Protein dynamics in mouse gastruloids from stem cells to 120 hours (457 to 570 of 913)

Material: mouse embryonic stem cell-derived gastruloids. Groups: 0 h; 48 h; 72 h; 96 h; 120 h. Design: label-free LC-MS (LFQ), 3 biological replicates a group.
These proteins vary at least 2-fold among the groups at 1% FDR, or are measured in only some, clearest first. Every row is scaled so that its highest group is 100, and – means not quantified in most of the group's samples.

{"symbol": "Wdr6", "accession": "Q99ME2", "description": "tRNA (34-2'-O)-methyltransferase regulator WDR6", "0 h": 46, "48 h": 58, "72 h": 65, "96 h": 90, "120 h": 100}
{"symbol": "Srp14", "accession": "P16254", "description": "Signal recognition particle 14 kDa protein", "0 h": 48, "48 h": 81, "72 h": 97, "96 h": 88, "120 h": 100}
{"symbol": "Clcc1", "accession": "Q99LI2", "description": "Chloride channel CLIC-like protein 1", "0 h": 36, "48 h": 55, "72 h": 63, "96 h": 93, "120 h": 100}
{"symbol": "Cnn1", "accession": "Q08091", "description": "Calponin-1", "0 h": 100, "48 h": 66, "72 h": 69, "96 h": 60, "120 h": 42}
{"symbol": "Ptk2b", "accession": "Q9QVP9", "description": "Protein-tyrosine kinase 2-beta", "0 h": 100, "48 h": 64, "72 h": 25, "96 h": "–", "120 h": "–"}
{"symbol": "Plin3", "accession": "Q9DBG5", "description": "Perilipin-3", "0 h": 75, "48 h": 100, "72 h": 76, "96 h": 57, "120 h": 46}
{"symbol": "Cul4a", "accession": "Q3TCH7", "description": "Cullin-4A", "0 h": 35, "48 h": 58, "72 h": 79, "96 h": 96, "120 h": 100}
{"symbol": "Arpc1a", "accession": "Q9R0Q6", "description": "Actin-related protein 2/3 complex subunit 1A", "0 h": 37, "48 h": 56, "72 h": 73, "96 h": 97, "120 h": 100}
{"symbol": "Hsdl1", "accession": "Q8BTX9", "description": "Inactive hydroxysteroid dehydrogenase-like protein 1", "0 h": 39, "48 h": 47, "72 h": 70, "96 h": 100, "120 h": 92}
{"symbol": "Vcl", "accession": "Q64727", "description": "Vinculin", "0 h": 100, "48 h": 50, "72 h": 50, "96 h": 46, "120 h": 50}
{"symbol": "H1-4", "accession": "P43274", "description": "Histone H1.4", "0 h": 46, "48 h": 53, "72 h": 62, "96 h": 94, "120 h": 100}
{"symbol": "Vezf1", "accession": "Q9Z162", "description": "Vascular endothelial zinc finger 1", "0 h": 29, "48 h": 44, "72 h": 84, "96 h": 100, "120 h": 66}
{"symbol": "Fpgs", "accession": "P48760", "description": "Folylpolyglutamate synthase, mitochondrial", "0 h": 100, "48 h": 83, "72 h": 55, "96 h": 46, "120 h": 48}
{"symbol": "Lrrc57", "accession": "Q9D1G5", "description": "Leucine-rich repeat-containing protein 57", "0 h": 100, "48 h": 36, "72 h": 42, "96 h": 26, "120 h": 36}
{"symbol": "Cadm1", "accession": "Q8R5M8", "description": "Cell adhesion molecule 1", "0 h": 34, "48 h": 55, "72 h": 38, "96 h": 75, "120 h": 100}
{"symbol": "Map4", "accession": "P27546", "description": "Microtubule-associated protein 4", "0 h": 100, "48 h": 54, "72 h": 43, "96 h": 52, "120 h": 44}
{"symbol": "Grcc10", "accession": "O35127", "description": "Protein C10", "0 h": 54, "48 h": 41, "72 h": 85, "96 h": 95, "120 h": 100}
{"symbol": "Pcdh1", "accession": "Q8CFX3", "description": "Protocadherin 1", "0 h": "–", "48 h": 100, "72 h": 55, "96 h": 36, "120 h": "–"}
{"symbol": "Prkra", "accession": "Q9WTX2", "description": "Interferon-inducible double-stranded RNA-dependent protein kinase activator A", "0 h": 45, "48 h": 51, "72 h": 66, "96 h": 78, "120 h": 100}
{"symbol": "Mtmr7", "accession": "Q9Z2C9", "description": "Phosphatidylinositol-3-phosphate phosphatase MTMR7", "0 h": 100, "48 h": 84, "72 h": 63, "96 h": 61, "120 h": 40}
{"symbol": "Aim2", "accession": "Q91VJ1", "description": "Interferon-inducible protein AIM2", "0 h": 100, "48 h": 81, "72 h": 73, "96 h": 52, "120 h": 32}
{"symbol": "Slc29a1", "accession": "Q9JIM1", "description": "Equilibrative nucleoside transporter 1", "0 h": 100, "48 h": 54, "72 h": 87, "96 h": 61, "120 h": 37}
{"symbol": "Palm3", "accession": "A2TJV2", "description": "Paralemmin-3", "0 h": 100, "48 h": 66, "72 h": 37, "96 h": 25, "120 h": "–"}
{"symbol": "Twf2", "accession": "Q9Z0P5", "description": "Twinfilin-2", "0 h": 100, "48 h": 96, "72 h": 53, "96 h": 47, "120 h": 49}
{"symbol": "Ndufaf7", "accession": "Q9CWG8", "description": "Protein arginine methyltransferase NDUFAF7, mitochondrial", "0 h": 100, "48 h": 65, "72 h": 77, "96 h": 40, "120 h": 33}
{"symbol": "Gpx1", "accession": "P11352", "description": "Glutathione peroxidase 1", "0 h": 45, "48 h": 100, "72 h": 70, "96 h": 83, "120 h": 92}
{"symbol": "Ak3", "accession": "Q9WTP7", "description": "GTP:AMP phosphotransferase AK3, mitochondrial", "0 h": 45, "48 h": 47, "72 h": 88, "96 h": 94, "120 h": 100}
{"symbol": "Galk1", "accession": "Q9R0N0", "description": "Galactokinase", "0 h": 100, "48 h": 61, "72 h": 46, "96 h": 62, "120 h": 78}
{"symbol": "Fgfr1", "accession": "P16092", "description": "Fibroblast growth factor receptor 1", "0 h": 35, "48 h": 47, "72 h": 100, "96 h": 78, "120 h": 69}
{"symbol": "Jmjd1c", "accession": "Q69ZK6", "description": "Probable JmjC domain-containing histone demethylation protein 2C", "0 h": 100, "48 h": 73, "72 h": 66, "96 h": 54, "120 h": 42}
{"symbol": "Snx6", "accession": "Q6P8X1", "description": "Sorting nexin-6", "0 h": 85, "48 h": 48, "72 h": 72, "96 h": 92, "120 h": 100}
{"symbol": "Papss1", "accession": "Q60967", "description": "Bifunctional 3'-phosphoadenosine 5'-phosphosulfate synthase 1", "0 h": 39, "48 h": 35, "72 h": 53, "96 h": 70, "120 h": 100}
{"symbol": "Tomm34", "accession": "Q9CYG7", "description": "Mitochondrial import receptor subunit TOM34", "0 h": 100, "48 h": 90, "72 h": 93, "96 h": 63, "120 h": 46}
{"symbol": "Acsl3", "accession": "Q9CZW4", "description": "Fatty acid CoA ligase Acsl3", "0 h": 71, "48 h": 46, "72 h": 100, "96 h": 75, "120 h": 63}
{"symbol": "Hsd17b12", "accession": "O70503", "description": "Very-long-chain 3-oxoacyl-CoA reductase", "0 h": 45, "48 h": 80, "72 h": 80, "96 h": 100, "120 h": 84}
{"symbol": "Pccb", "accession": "Q99MN9", "description": "Propionyl-CoA carboxylase beta chain, mitochondrial", "0 h": 45, "48 h": 59, "72 h": 73, "96 h": 90, "120 h": 100}
{"symbol": "Sri", "accession": "Q6P069", "description": "Sorcin", "0 h": 74, "48 h": 46, "72 h": 55, "96 h": 84, "120 h": 100}
{"symbol": "Eps8l2", "accession": "Q99K30", "description": "Epidermal growth factor receptor kinase substrate 8-like protein 2", "0 h": 100, "48 h": 37, "72 h": 21, "96 h": 41, "120 h": "–"}
{"symbol": "Metap2", "accession": "O08663", "description": "Methionine aminopeptidase 2", "0 h": 44, "48 h": 100, "72 h": 66, "96 h": 53, "120 h": 66}
{"symbol": "Resf1", "accession": "Q5DTW7", "description": "Retroelement silencing factor 1", "0 h": 74, "48 h": 100, "72 h": 39, "96 h": 40, "120 h": 32}
{"symbol": "Cnpy2", "accession": "Q9QXT0", "description": "Protein canopy homolog 2", "0 h": 45, "48 h": 73, "72 h": 93, "96 h": 95, "120 h": 100}
{"symbol": "Vangl2", "accession": "Q91ZD4", "description": "Vang-like protein 2", "0 h": 24, "48 h": 39, "72 h": 50, "96 h": 61, "120 h": 100}
{"symbol": "Pofut1", "accession": "Q91ZW2", "description": "GDP-fucose protein O-fucosyltransferase 1", "0 h": 72, "48 h": 34, "72 h": 57, "96 h": 76, "120 h": 100}
{"symbol": "Tjp2", "accession": "Q9Z0U1", "description": "Tight junction protein 2", "0 h": 100, "48 h": 71, "72 h": 44, "96 h": 56, "120 h": 42}
{"symbol": "Pir", "accession": "Q9D711", "description": "Pirin", "0 h": 53, "48 h": 100, "72 h": 65, "96 h": 47, "120 h": 34}
{"symbol": "Arg1", "accession": "Q61176", "description": "Arginase-1", "0 h": "–", "48 h": "–", "72 h": "–", "96 h": 41, "120 h": 100}
{"symbol": "Aurka", "accession": "P97477", "description": "Aurora kinase A", "0 h": 100, "48 h": 77, "72 h": 61, "96 h": 51, "120 h": 44}
{"symbol": "Dstn", "accession": "Q9R0P5", "description": "Destrin", "0 h": 100, "48 h": 64, "72 h": 51, "96 h": 59, "120 h": 44}
{"symbol": "Acp2", "accession": "P24638", "description": "Lysosomal acid phosphatase", "0 h": 26, "48 h": 47, "72 h": 70, "96 h": 85, "120 h": 100}
{"symbol": "Fam107b", "accession": "Q3TGF2", "description": "Protein FAM107B", "0 h": 100, "48 h": 33, "72 h": 45, "96 h": 66, "120 h": 71}
{"symbol": "Psmb10", "accession": "O35955", "description": "Proteasome subunit beta type-10", "0 h": 100, "48 h": 85, "72 h": 38, "96 h": "–", "120 h": "–"}
{"symbol": "Dock6", "accession": "Q8VDR9", "description": "Dedicator of cytokinesis protein 6", "0 h": 100, "48 h": 75, "72 h": 55, "96 h": 42, "120 h": 45}
{"symbol": "Septin1", "accession": "P42209", "description": "Septin-1", "0 h": 97, "48 h": 100, "72 h": 26, "96 h": "–", "120 h": "–"}
{"symbol": "Trip12", "accession": "G5E870", "description": "E3 ubiquitin-protein ligase TRIP12", "0 h": 100, "48 h": 75, "72 h": 60, "96 h": 48, "120 h": 48}
{"symbol": "Tia1", "accession": "P52912", "description": "Cytotoxic granule associated RNA binding protein TIA1", "0 h": 47, "48 h": 57, "72 h": 79, "96 h": 89, "120 h": 100}
{"symbol": "S100a11", "accession": "P50543", "description": "Protein S100-A11", "0 h": 100, "48 h": 33, "72 h": 25, "96 h": 75, "120 h": 44}
{"symbol": "Tigar", "accession": "Q8BZA9", "description": "Fructose-2,6-bisphosphatase TIGAR", "0 h": 100, "48 h": 83, "72 h": 83, "96 h": 43, "120 h": 39}
{"symbol": "Pak1", "accession": "O88643", "description": "Serine/threonine-protein kinase PAK 1", "0 h": 45, "48 h": 100, "72 h": 93, "96 h": 92, "120 h": 70}
{"symbol": "Anpep", "accession": "P97449", "description": "Aminopeptidase N", "0 h": 92, "48 h": 100, "72 h": 52, "96 h": 59, "120 h": 39}
{"symbol": "Adprh", "accession": "P54923", "description": "ADP-ribosylhydrolase ARH1", "0 h": 62, "48 h": 45, "72 h": 50, "96 h": 74, "120 h": 100}
{"symbol": "Podxl", "accession": "Q9R0M4", "description": "Podocalyxin", "0 h": 83, "48 h": 100, "72 h": 43, "96 h": 37, "120 h": 45}
{"symbol": "Tefm", "accession": "Q5SSK3", "description": "Transcription elongation factor, mitochondrial", "0 h": 100, "48 h": 65, "72 h": 59, "96 h": 45, "120 h": 40}
{"symbol": "Hdgfl3", "accession": "Q9JMG7", "description": "Hepatoma-derived growth factor-related protein 3", "0 h": 40, "48 h": 45, "72 h": 47, "96 h": 76, "120 h": 100}
{"symbol": "Ttc3", "accession": "O88196", "description": "E3 ubiquitin-protein ligase TTC3", "0 h": 36, "48 h": 54, "72 h": 72, "96 h": 98, "120 h": 100}
{"symbol": "Dcxr", "accession": "Q91X52", "description": "L-xylulose reductase", "0 h": 72, "48 h": 37, "72 h": 81, "96 h": 100, "120 h": 78}
{"symbol": "Npc2", "accession": "Q9Z0J0", "description": "NPC intracellular cholesterol transporter 2", "0 h": 38, "48 h": 60, "72 h": 100, "96 h": 68, "120 h": 67}
{"symbol": "Coro1a", "accession": "O89053", "description": "Coronin-1A", "0 h": 100, "48 h": 84, "72 h": 54, "96 h": 33, "120 h": "–"}
{"symbol": "Lsm14b", "accession": "Q8CGC4", "description": "Protein LSM14 homolog B", "0 h": 61, "48 h": 100, "72 h": 56, "96 h": 46, "120 h": 47}
{"symbol": "Mkrn1", "accession": "Q8C5B6", "description": "RING-type E3 ubiquitin transferase", "0 h": 80, "48 h": 100, "72 h": 88, "96 h": 42, "120 h": 42}
{"symbol": "Fbxo22", "accession": "Q78JE5", "description": "F-box only protein 22", "0 h": 86, "48 h": 100, "72 h": 71, "96 h": 59, "120 h": 48}
{"symbol": "Ddah2", "accession": "Q99LD8", "description": "Putative hydrolase DDAH2", "0 h": 100, "48 h": 46, "72 h": 54, "96 h": 57, "120 h": 89}
{"symbol": "Itga6", "accession": "Q61739", "description": "Integrin alpha-6", "0 h": 100, "48 h": 93, "72 h": 49, "96 h": 71, "120 h": 92}
{"symbol": "H2ac20/Hist2h2aa1", "accession": "Q64523", "description": "Histone H2A type 2-C", "0 h": 33, "48 h": 44, "72 h": 80, "96 h": 86, "120 h": 100}
{"symbol": "Hmgn2", "accession": "P09602", "description": "Non-histone chromosomal protein HMG-17", "0 h": 28, "48 h": 37, "72 h": 89, "96 h": 100, "120 h": 63}
{"symbol": "Aacs", "accession": "Q9D2R0", "description": "Acetoacetyl-CoA synthetase", "0 h": 45, "48 h": 63, "72 h": 100, "96 h": 92, "120 h": 99}
{"symbol": "Dock11", "accession": "A2AF47", "description": "Dedicator of cytokinesis protein 11", "0 h": 73, "48 h": 40, "72 h": 97, "96 h": 100, "120 h": 76}
{"symbol": "Hmgcr", "accession": "Q01237", "description": "3-hydroxy-3-methylglutaryl-coenzyme A reductase", "0 h": 34, "48 h": 73, "72 h": 100, "96 h": 85, "120 h": 90}
{"symbol": "Ift74", "accession": "Q8BKE9", "description": "Intraflagellar transport protein 74 homolog", "0 h": 34, "48 h": 49, "72 h": 57, "96 h": 88, "120 h": 100}
{"symbol": "Esyt1", "accession": "Q3U7R1", "description": "Extended synaptotagmin-1", "0 h": 100, "48 h": 38, "72 h": 46, "96 h": 47, "120 h": 48}
{"symbol": "Lman2l", "accession": "P59481", "description": "VIP36-like protein", "0 h": 38, "48 h": 63, "72 h": 73, "96 h": 77, "120 h": 100}
{"symbol": "Poglut3", "accession": "G5E897", "description": "Protein O-glucosyltransferase 3", "0 h": 33, "48 h": 42, "72 h": 100, "96 h": 96, "120 h": 100}
{"symbol": "Ptpn13", "accession": "Q64512", "description": "Tyrosine-protein phosphatase non-receptor type 13", "0 h": 65, "48 h": 100, "72 h": 51, "96 h": 30, "120 h": 66}
{"symbol": "Limk2", "accession": "O54785", "description": "LIM domain kinase 2", "0 h": 73, "48 h": 44, "72 h": 75, "96 h": 85, "120 h": 100}
{"symbol": "Txnrd1", "accession": "Q9JMH6", "description": "Thioredoxin reductase 1, cytoplasmic", "0 h": 46, "48 h": 100, "72 h": 85, "96 h": 74, "120 h": 55}
{"symbol": "Piezo1", "accession": "E2JF22", "description": "Piezo-type mechanosensitive ion channel component 1", "0 h": 100, "48 h": 40, "72 h": 44, "96 h": 34, "120 h": "–"}
{"symbol": "Dnajc24", "accession": "Q91ZF0", "description": "DnaJ homolog subfamily C member 24", "0 h": 35, "48 h": 62, "72 h": 100, "96 h": 58, "120 h": 59}
{"symbol": "Hmgcs1", "accession": "Q8JZK9", "description": "Hydroxymethylglutaryl-CoA synthase, cytoplasmic", "0 h": 47, "48 h": 100, "72 h": 58, "96 h": 66, "120 h": 74}
{"symbol": "Peg3", "accession": "Q3URU2", "description": "Paternally-expressed gene 3 protein", "0 h": 68, "48 h": 43, "72 h": 74, "96 h": 100, "120 h": 86}
{"symbol": "Prkci", "accession": "Q62074", "description": "Protein kinase C iota type", "0 h": 100, "48 h": 64, "72 h": 56, "96 h": 47, "120 h": 44}
{"symbol": "Poglut2", "accession": "Q9JHP7", "description": "Protein O-glucosyltransferase 2", "0 h": 47, "48 h": 54, "72 h": 73, "96 h": 100, "120 h": 100}
{"symbol": "Bcar1", "accession": "Q61140", "description": "Breast cancer anti-estrogen resistance protein 1", "0 h": 99, "48 h": 100, "72 h": 49, "96 h": 47, "120 h": 43}
{"symbol": "Pipox", "accession": "Q9D826", "description": "Peroxisomal sarcosine oxidase", "0 h": 56, "48 h": 100, "72 h": 91, "96 h": 51, "120 h": 44}
{"symbol": "Tns3", "accession": "Q5SSZ5", "description": "Tensin-3", "0 h": 100, "48 h": 52, "72 h": 39, "96 h": 48, "120 h": 47}
{"symbol": "Dsp", "accession": "E9Q557", "description": "Desmoplakin", "0 h": 100, "48 h": 35, "72 h": 37, "96 h": 42, "120 h": 37}
{"symbol": "Hus1", "accession": "Q8BQY8", "description": "Checkpoint protein HUS1", "0 h": 100, "48 h": 43, "72 h": 35, "96 h": 64, "120 h": 63}
{"symbol": "Isoc1", "accession": "Q91V64", "description": "Isochorismatase domain-containing protein 1", "0 h": 38, "48 h": 36, "72 h": 45, "96 h": 55, "120 h": 100}
{"symbol": "Wnk3", "accession": "Q80XP9", "description": "Serine/threonine-protein kinase WNK3", "0 h": 100, "48 h": 51, "72 h": 36, "96 h": 48, "120 h": 57}
{"symbol": "Celf2", "accession": "Q9Z0H4", "description": "CUGBP Elav-like family member 2", "0 h": 33, "48 h": 51, "72 h": 100, "96 h": 72, "120 h": 55}
{"symbol": "Gpt2", "accession": "Q8BGT5", "description": "Alanine aminotransferase 2", "0 h": 37, "48 h": 65, "72 h": 100, "96 h": 69, "120 h": 81}
{"symbol": "Obsl1", "accession": "D3YYU8", "description": "Obscurin-like protein 1", "0 h": 48, "48 h": 71, "72 h": 79, "96 h": 92, "120 h": 100}
{"symbol": "Dppa5a", "accession": "Q9CQS7", "description": "Developmental pluripotency-associated protein 5A", "0 h": 100, "48 h": 43, "72 h": "–", "96 h": 28, "120 h": 34}
{"symbol": "Slc16a1", "accession": "P53986", "description": "Monocarboxylate transporter 1", "0 h": 47, "48 h": 58, "72 h": 36, "96 h": 100, "120 h": 68}
{"symbol": "2410002F23Rik", "accession": "Q3TE80", "description": "RIKEN cDNA 2410002F23 gene", "0 h": 32, "48 h": 87, "72 h": 81, "96 h": 74, "120 h": 100}
{"symbol": "Asf1a", "accession": "Q9CQE6", "description": "Histone chaperone ASF1A", "0 h": 38, "48 h": 98, "72 h": 80, "96 h": 100, "120 h": 91}
{"symbol": "Eif4g3", "accession": "Q80XI3", "description": "Eukaryotic translation initiation factor 4 gamma 3", "0 h": 46, "48 h": 69, "72 h": 68, "96 h": 100, "120 h": 83}
{"symbol": "Gtsf1l", "accession": "Q9CWD0", "description": "Gametocyte-specific factor 1-like", "0 h": 100, "48 h": 34, "72 h": "–", "96 h": "–", "120 h": "–"}
{"symbol": "Dock1", "accession": "Q8BUR4", "description": "Dedicator of cytokinesis protein 1", "0 h": 60, "48 h": 48, "72 h": 93, "96 h": 100, "120 h": 81}
{"symbol": "Pnpla6", "accession": "Q3TRM4", "description": "Patatin-like phospholipase domain-containing protein 6", "0 h": 98, "48 h": 100, "72 h": 77, "96 h": 51, "120 h": 45}
{"symbol": "Rcn1", "accession": "Q05186", "description": "Reticulocalbin-1", "0 h": 44, "48 h": 46, "72 h": 44, "96 h": 74, "120 h": 100}
{"symbol": "Nusap1", "accession": "Q9ERH4", "description": "Nucleolar and spindle-associated protein 1", "0 h": 100, "48 h": 79, "72 h": 52, "96 h": 41, "120 h": 43}
{"symbol": "Atg4b", "accession": "Q8BGE6", "description": "Cysteine protease ATG4B", "0 h": 43, "48 h": 56, "72 h": 79, "96 h": 86, "120 h": 100}
{"symbol": "Akap1", "accession": "O08715", "description": "A-kinase anchor protein 1, mitochondrial", "0 h": 100, "48 h": 83, "72 h": 60, "96 h": 50, "120 h": 50}
{"symbol": "Tpx2", "accession": "A2APB8", "description": "Targeting protein for Xklp2", "0 h": 100, "48 h": 64, "72 h": 50, "96 h": 57, "120 h": 58}
{"symbol": "Fah", "accession": "P35505", "description": "Fumarylacetoacetase", "0 h": 46, "48 h": 37, "72 h": 80, "96 h": 100, "120 h": 70}